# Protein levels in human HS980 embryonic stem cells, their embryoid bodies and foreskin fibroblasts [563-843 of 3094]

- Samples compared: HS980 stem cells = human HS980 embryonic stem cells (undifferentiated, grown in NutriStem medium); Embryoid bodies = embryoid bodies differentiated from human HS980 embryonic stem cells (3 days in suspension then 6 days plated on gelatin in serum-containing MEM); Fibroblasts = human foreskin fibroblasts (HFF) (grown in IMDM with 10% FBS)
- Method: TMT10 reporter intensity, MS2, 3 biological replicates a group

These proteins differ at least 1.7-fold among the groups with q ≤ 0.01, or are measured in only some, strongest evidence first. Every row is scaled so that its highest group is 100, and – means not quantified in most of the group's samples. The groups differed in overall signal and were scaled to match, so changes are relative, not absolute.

Gene name,Description,HS980 stem cells,Embryoid bodies,Fibroblasts
COL16A1,Collagen alpha-1(XVI) chain,29,46,100
CTHRC1,Collagen triple helix repeat-containing protein 1,34,96,100
SPIN4,Spindlin-4,91,100,31
SEC22B,Vesicle-trafficking protein SEC22b,34,39,100
PSG5/PSG7/PSG4,Pregnancy-specific beta-1-glycoprotein 5,35,27,100
TOP2A,DNA topoisomerase 2-alpha,100,39,34
ITGB4,Integrin beta-4,38,100,33
pk,Protein kinase,28,42,100
IFIT1,Antiviral innate immune response effector IFIT1,29,40,100
RAP1GDS1,Rap1 GTPase-GDP dissociation stimulator 1,34,40,100
FOSL1,Fos-related antigen 1,33,29,100
GLIPR2,Golgi-associated plant pathogenesis-related protein 1,34,69,100
MANBA,Beta-mannosidase,34,100,41
SGCB,Beta-sarcoglycan,50,29,100
VAMP5,Vesicle-associated membrane protein 5,32,50,100
ELMO1,Engulfment and cell motility protein 1,41,100,32
ZC4H2,Zinc finger C4H2 domain-containing protein,100,35,25
SH3BP5,SH3 domain-binding protein 5,31,100,50
PDK3,"[Pyruvate dehydrogenase (acetyl-transferring)] kinase isozyme 3, mitochondrial",100,73,31
SEMA4C,Semaphorin-4C,71,100,32
SNX9,Sorting nexin-9,35,39,100
AIFM2,Ferroptosis suppressor protein 1,35,33,100
TFAP2A,Transcription factor AP-2-alpha,31,100,38
CD59,CD59 glycoprotein,20,29,100
ADAMTSL1,ADAMTS-like protein 1,30,34,100
TBL2,Transducin beta-like protein 2,34,48,100
PDCD4,Programmed cell death protein 4,34,100,42
VWF,von Willebrand factor,29,53,100
NOS1AP,Carboxyl-terminal PDZ ligand of neuronal nitric oxide synthase protein,100,53,31
ZCCHC24,Zinc finger CCHC domain-containing protein 24,30,26,100
POGLUT3,Protein O-glucosyltransferase 3,34,78,100
RBMS3,"RNA-binding motif, single-stranded-interacting protein 3",24,28,100
GALT,Galactose-1-phosphate uridylyltransferase,34,100,41
ITGB1,Integrin beta-1,35,37,100
EZR,Ezrin,45,100,32
KANK2,KN motif and ankyrin repeat domain-containing protein 2,35,38,100
TOR4A,Torsin-4A,34,30,100
CAP2,Adenylyl cyclase-associated protein 2,34,59,100
PXDC1,PX domain-containing protein 1,26,51,100
GM2A,Ganglioside GM2 activator,35,100,42
ARID3B,AT-rich interactive domain-containing protein 3B,100,88,35
SCCPDH,Saccharopine dehydrogenase-like oxidoreductase,50,34,100
CNMD,Leukocyte cell-derived chemotaxin 1,100,38,32
CDH3,Cadherin-3,52,100,33
SINHCAF,SIN3-HDAC complex-associated factor,100,61,34
DSG2,Desmoglein-2,57,100,34
PLEKHA2,Pleckstrin homology domain-containing family A member 2,32,37,100
NFIX,Nuclear factor 1 X-type,25,28,100
GRAMD2B,GRAM domain-containing protein 2B,30,72,100
AK1,Adenylate kinase isoenzyme 1,35,41,100
HCFC2,Host cell factor 2,28,34,100
ASRGL1,Isoaspartyl peptidase/L-asparaginase,100,80,31
CBX6,Chromobox protein homolog 6,43,31,100
NR3C1,Glucocorticoid receptor,36,36,100
RIN1,Ras and Rab interactor 1,30,39,100
EPSTI1,Epithelial-stromal interaction protein 1,30,100,39
SH3BGRL2,SH3 domain-binding glutamic acid-rich-like protein 2,38,100,30
SLFN11,Schlafen family member 11,25,32,100
CLIC1,Chloride intracellular channel protein 1,39,36,100
MXRA8,Matrix remodeling-associated protein 8,35,52,100
GSPT2,Eukaryotic peptide chain release factor GTP-binding subunit ERF3B,100,80,35
GYG2,Glycogenin-2,100,91,34
PALLD,Palladin,34,100,99
NIBAN1,Protein Niban 1,36,38,100
FLRT2,Leucine-rich repeat transmembrane protein FLRT2,28,48,100
XAGE2,X antigen family member 2,25,100,25
GABRP,Gamma-aminobutyric acid receptor subunit pi,29,100,31
PLAT,Tissue-type plasminogen activator,39,29,100
RIOK1,Serine/threonine-protein kinase RIO1,58,34,100
CCND1,G1/S-specific cyclin-D1,45,35,100
LRRN1,Leucine-rich repeat neuronal protein 1,100,63,35
CLCN5,H(+)/Cl(-) exchange transporter 5,36,100,37
PCDH1,Protocadherin-1,100,39,35
SPARC,SPARC,37,36,100
IGF2BP1,Insulin-like growth factor 2 mRNA-binding protein 1,97,100,35
FDFT1,Squalene synthase,100,44,35
SLC2A1,"Solute carrier family 2, facilitated glucose transporter member 1",44,100,35
ERBIN,Erbin,35,47,100
ISYNA1,Inositol-3-phosphate synthase 1,55,100,35
CROT,Peroxisomal carnitine O-octanoyltransferase,27,50,100
AXL,Tyrosine-protein kinase receptor UFO,35,51,100
DKK3,Dickkopf-related protein 3,31,45,100
OAS3,2'-5'-oligoadenylate synthase 3,32,87,100
SOAT1,Sterol O-acyltransferase 1,28,55,100
NLGN4X/NLGN4Y,"Neuroligin-4, X-linked",100,63,33
ORM1,Alpha-1-acid glycoprotein 1,100,34,26
SASH1,SAM and SH3 domain-containing protein 1,40,36,100
GSTO1,Glutathione S-transferase omega-1,23,72,100
DPP7,Dipeptidyl peptidase 2,33,43,100
KCNMA1,Calcium-activated potassium channel subunit alpha-1,32,49,100
KIF5C,Kinesin heavy chain isoform 5C,100,47,34
PURA,Transcriptional activator protein Pur-alpha,35,63,100
NFKB1,Nuclear factor NF-kappa-B p105 subunit,34,56,100
ERO1A,ERO1-like protein alpha,36,43,100
CXCL12,Stromal cell-derived factor 1,35,35,100
PLIN3,Perilipin-3,36,43,100
COL2A1,Collagen alpha-1(II) chain,33,46,100
IQGAP2,Ras GTPase-activating-like protein IQGAP2,48,100,35
CEBPA,CCAAT/enhancer-binding protein alpha,27,100,71
LNPEP,Leucyl-cystinyl aminopeptidase,28,48,100
FOXN3,Forkhead box protein N3,29,100,62
CHEK2,Serine/threonine-protein kinase Chk2,100,80,35
PSMB10,Proteasome subunit beta type-10,33,68,100
SLC41A3,Solute carrier family 41 member 3,30,72,100
TDRP,Testis development-related protein,62,100,33
LRATD2,Protein LRATD2,36,100,41
ITPRID2,Protein ITPRID2,23,53,100
TMX3,Protein disulfide-isomerase TMX3,36,41,100
CRIP2,Cysteine-rich protein 2,36,46,100
PPL,Periplakin,44,100,36
TMEM87B,Transmembrane protein 87B,30,55,100
GLA,Alpha-galactosidase A,52,100,35
TINAGL1,Tubulointerstitial nephritis antigen-like,39,100,34
ARMC9,LisH domain-containing protein ARMC9,39,36,100
RBMS2,"RNA-binding motif, single-stranded-interacting protein 2",34,46,100
SRGAP1,SLIT-ROBO Rho GTPase-activating protein 1,35,38,100
RAB31,Ras-related protein Rab-31,36,100,72
CTIF,CBP80/20-dependent translation initiation factor,33,40,100
HOMER3,Homer protein homolog 3,43,32,100
ARFGAP3,ADP-ribosylation factor GTPase-activating protein 3,36,42,100
INF2,Inverted formin-2,36,77,100
SLC7A2,Cationic amino acid transporter 2,32,100,36
MYH9,Myosin-9,36,63,100
GOLGA3,Golgin subfamily A member 3,36,46,100
DOCK9,,36,100,49
IGF2BP3,Insulin-like growth factor 2 mRNA-binding protein 3,69,100,35
GAB2,GRB2-associated-binding protein 2,38,100,33
TBC1D8B,TBC1 domain family member 8B,29,37,100
GREB1L,GREB1-like protein,36,100,53
LARP6,La-related protein 6,43,33,100
MICAL2,[F-actin]-monooxygenase MICAL2,37,40,100
ACP3,Prostatic acid phosphatase,31,100,33
RIF1,Telomere-associated protein RIF1,100,48,36
TACC3,Transforming acidic coiled-coil-containing protein 3,100,43,37
SLC38A5,Sodium-coupled neutral amino acid transporter 5,100,30,43
TMOD2,Tropomodulin-2,34,74,100
AASDH,Beta-alanine-activating enzyme,39,100,27
COBLL1,Cordon-bleu protein-like 1,36,100,49
AMER2,APC membrane recruitment protein 2,31,100,10
STAM2,Signal transducing adapter molecule 2,34,52,100
PDE1C,"Dual specificity calcium/calmodulin-dependent 3',5'-cyclic nucleotide phosphodiesterase 1C",34,36,100
IFRD1,Interferon-related developmental regulator 1,33,100,32
ATP8B1,Phospholipid-transporting ATPase IC,35,48,100
TMCC3,Transmembrane and coiled-coil domain protein 3,30,100,27
L1RE1,LINE-1 retrotransposable element ORF1 protein,100,54,36
GLRX,Glutaredoxin-1,27,29,100
SLC16A2,Monocarboxylate transporter 8,42,31,100
AMT,"Aminomethyltransferase, mitochondrial",81,100,36
C11orf68,UPF0696 protein C11orf68,34,39,100
STK10,Serine/threonine-protein kinase 10,34,60,100
ALDOB,Fructose-bisphosphate aldolase B,44,36,100
MPHOSPH9,M-phase phosphoprotein 9,100,28,22
EEA1,Early endosome antigen 1,36,54,100
NHERF2,Na(+)/H(+) exchange regulatory cofactor NHE-RF2,37,38,100
NR2F2,COUP transcription factor 2,33,81,100
TPP1,Tripeptidyl-peptidase 1,35,100,64
DAP,Death-associated protein 1,32,53,100
FKBP10,Peptidyl-prolyl cis-trans isomerase FKBP10,41,37,100
NFASC,Neurofascin,36,42,100
ANXA6,Annexin A6,36,50,100
SLC16A1,Monocarboxylate transporter 1,74,100,32
PRKG1,cGMP-dependent protein kinase 1,22,27,100
MSX2,Homeobox protein MSX-2,32,100,32
CENPH,Centromere protein H,100,50,37
ANKRD40,Ankyrin repeat domain-containing protein 40,63,100,32
FGFR2,Fibroblast growth factor receptor 2,52,100,28
FAM110B,Protein FAM110B,23,100,30
KPNA2,Importin subunit alpha-1,100,46,37
RILPL1,RILP-like protein 1,24,44,100
ARHGEF17,Rho guanine nucleotide exchange factor 17,35,55,100
CLTB,Clathrin light chain B,37,57,100
BGN,Biglycan,34,49,100
MME,Neprilysin,37,52,100
CHEK1,Serine/threonine-protein kinase Chk1,100,48,36
CBR3,Carbonyl reductase [NADPH] 3,47,37,100
SYT11,Synaptotagmin-11,48,28,100
HIC2,Hypermethylated in cancer 2 protein,51,100,37
KCTD12,BTB/POZ domain-containing protein KCTD12,31,100,41
TCEAL3/TCEAL6,Transcription elongation factor A protein-like 3,31,24,100
OCLN,Occludin,100,90,37
GNPDA2,Glucosamine-6-phosphate deaminase 2,36,33,100
TRIM16,Tripartite motif-containing protein 16,35,38,100
ARPC1B,Actin-related protein 2/3 complex subunit 1B,37,50,100
CYP51A1,Lanosterol 14-alpha demethylase,100,38,39
PLXNA2,Plexin-A2,35,100,53
S100P,Protein S100-P,9,100,13
CCDC50,Coiled-coil domain-containing protein 50,37,59,100
STK26,Serine/threonine-protein kinase 26,94,100,38
PRKAR1A,cAMP-dependent protein kinase type I-alpha regulatory subunit,37,46,100
ASL,Argininosuccinate lyase,37,61,100
PARP10,Protein mono-ADP-ribosyltransferase PARP10,27,45,100
ZNF800,Zinc finger protein 800,30,54,100
SAMD9L,Sterile alpha motif domain-containing protein 9-like,31,37,100
VAT1L,Synaptic vesicle membrane protein VAT-1 homolog-like,100,38,37
CXADR,Coxsackievirus and adenovirus receptor,100,65,36
FAM168A,Protein FAM168A,30,49,100
FSTL1,Follistatin-related protein 1,37,100,58
DES,Desmin,60,34,100
KCTD15,BTB/POZ domain-containing protein KCTD15,70,100,35
FZD7,Frizzled-7,100,36,64
GAB1,GRB2-associated-binding protein 1,46,100,36
CTBS,Di-N-acetylchitobiase,29,41,100
SLC38A1,Sodium-coupled neutral amino acid symporter 1,66,100,33
FAM110A,Protein FAM110A,38,100,34
CCDC93,Coiled-coil domain-containing protein 93,37,70,100
TMED3,Transmembrane emp24 domain-containing protein 3,36,44,100
A1BG,Alpha-1B-glycoprotein,100,36,35
NECTIN1,Nectin-1,51,100,34
FHL2,Four and a half LIM domains protein 2,38,45,100
PLK1,Serine/threonine-protein kinase PLK1,100,45,38
MSRB3,Peptide-methionine (R)-S-oxide reductase,33,31,100
PALM2AKAP2,PALM2-AKAP2 fusion protein,38,82,100
PTGES,Prostaglandin E synthase,31,95,100
SPINT1,Kunitz-type protease inhibitor 1,67,100,35
USP37,Ubiquitin carboxyl-terminal hydrolase 37,100,55,18
RBP1,Retinol-binding protein 1,100,77,36
SLC35F6,Solute carrier family 35 member F6,26,43,100
FNDC3B,Fibronectin type III domain-containing protein 3B,38,42,100
LIX1L,LIX1-like protein,30,28,100
CDH13,Cadherin-13,32,56,100
ZNF93,Zinc finger protein 93,100,66,37
TNS2,Tensin-2,34,33,100
NECTIN4,Nectin-4,28,100,40
MASP1,Mannan-binding lectin serine protease 1,35,40,100
PHLDA2,Pleckstrin homology-like domain family A member 2,32,63,100
MSI1,RNA-binding protein Musashi homolog 1,82,100,38
TXLNG,Gamma-taxilin,100,47,38
TRIOBP,TRIO and F-actin-binding protein,37,63,100
CRIP1,Cysteine-rich protein 1,36,100,56
CDCA7L,Cell division cycle-associated 7-like protein,100,36,40
TPBG,Trophoblast glycoprotein,35,72,100
MAP3K20,Mitogen-activated protein kinase kinase kinase 20,37,45,100
PAM,Peptidyl-glycine alpha-amidating monooxygenase,35,43,100
FOSB,Protein FosB,23,58,100
ALAD,Delta-aminolevulinic acid dehydratase,38,100,67
CD151,CD151 antigen,33,37,100
CHN2,Beta-chimaerin,31,100,25
DHCR7,7-dehydrocholesterol reductase,100,49,35
MAD2L2,Mitotic spindle assembly checkpoint protein MAD2B,100,38,43
GANC,Neutral alpha-glucosidase C,28,37,100
CAB39L,Calcium-binding protein 39-like,32,100,71
DNMT3A,DNA (cytosine-5)-methyltransferase 3A,100,64,38
VASN,Vasorin,36,45,100
SDSL,Serine dehydratase-like,34,43,100
GREM2,Gremlin-2,31,80,100
PRKACA,cAMP-dependent protein kinase catalytic subunit alpha,38,54,100
SYT1,Synaptotagmin-1,100,37,36
FHIP2B,FHF complex subunit HOOK-interacting protein 2B,33,60,100
EFNB1,Ephrin-B1,36,100,49
DNAJB5,DnaJ homolog subfamily B member 5,100,37,56
SHROOM3,Protein Shroom3,42,37,100
TRIM36,E3 ubiquitin-protein ligase TRIM36,34,40,100
BUB1B,Mitotic checkpoint serine/threonine-protein kinase BUB1 beta,100,46,38
CLU,Clusterin,91,100,38
BCAP29,B-cell receptor-associated protein 29,36,57,100
MSH6,DNA mismatch repair protein Msh6,100,62,38
RCOR2,REST corepressor 2,100,46,36
CYB5R3,NADH-cytochrome b5 reductase 3,38,45,100
LAPTM4B,Lysosomal-associated transmembrane protein 4B,100,33,53
NAT9,Alpha/beta-tubulin-N-acetyltransferase 9,37,25,100
BHMT,Betaine--homocysteine S-methyltransferase 1,32,47,100
ANKS1A,Ankyrin repeat and SAM domain-containing protein 1A,51,100,39
STBD1,Starch-binding domain-containing protein 1,35,43,100
ENDOU,Uridylate-specific endoribonuclease,48,100,34
ZNF423,Zinc finger protein 423,100,59,36
ACSF2,"Medium-chain acyl-CoA ligase ACSF2, mitochondrial",38,100,44
SC5D,Lathosterol oxidase,100,86,35
BBS1,BBSome complex member BBS1,32,44,100
SGSH,N-sulphoglucosamine sulphohydrolase,35,70,100
SH2D4A,SH2 domain-containing protein 4A,39,100,92
MAP2K6,Dual specificity mitogen-activated protein kinase kinase 6,100,82,32
GLT8D2,Glycosyltransferase 8 domain-containing protein 2,36,35,100
HABP4,Intracellular hyaluronan-binding protein 4,39,45,100
ROR1,Inactive tyrosine-protein kinase transmembrane receptor ROR1,100,61,38
PTPRZ1,Receptor-type tyrosine-protein phosphatase zeta,100,37,36
IDH1,Isocitrate dehydrogenase [NADP] cytoplasmic,100,62,38
FAT4,Protocadherin Fat 4,28,35,100
ACBD7,Acyl-CoA-binding domain-containing protein 7,100,79,39
TNFAIP3,Tumor necrosis factor alpha-induced protein 3,38,100,57
SERINC5,Serine incorporator 5,82,100,35
ZBTB38,Zinc finger and BTB domain-containing protein 38,31,39,100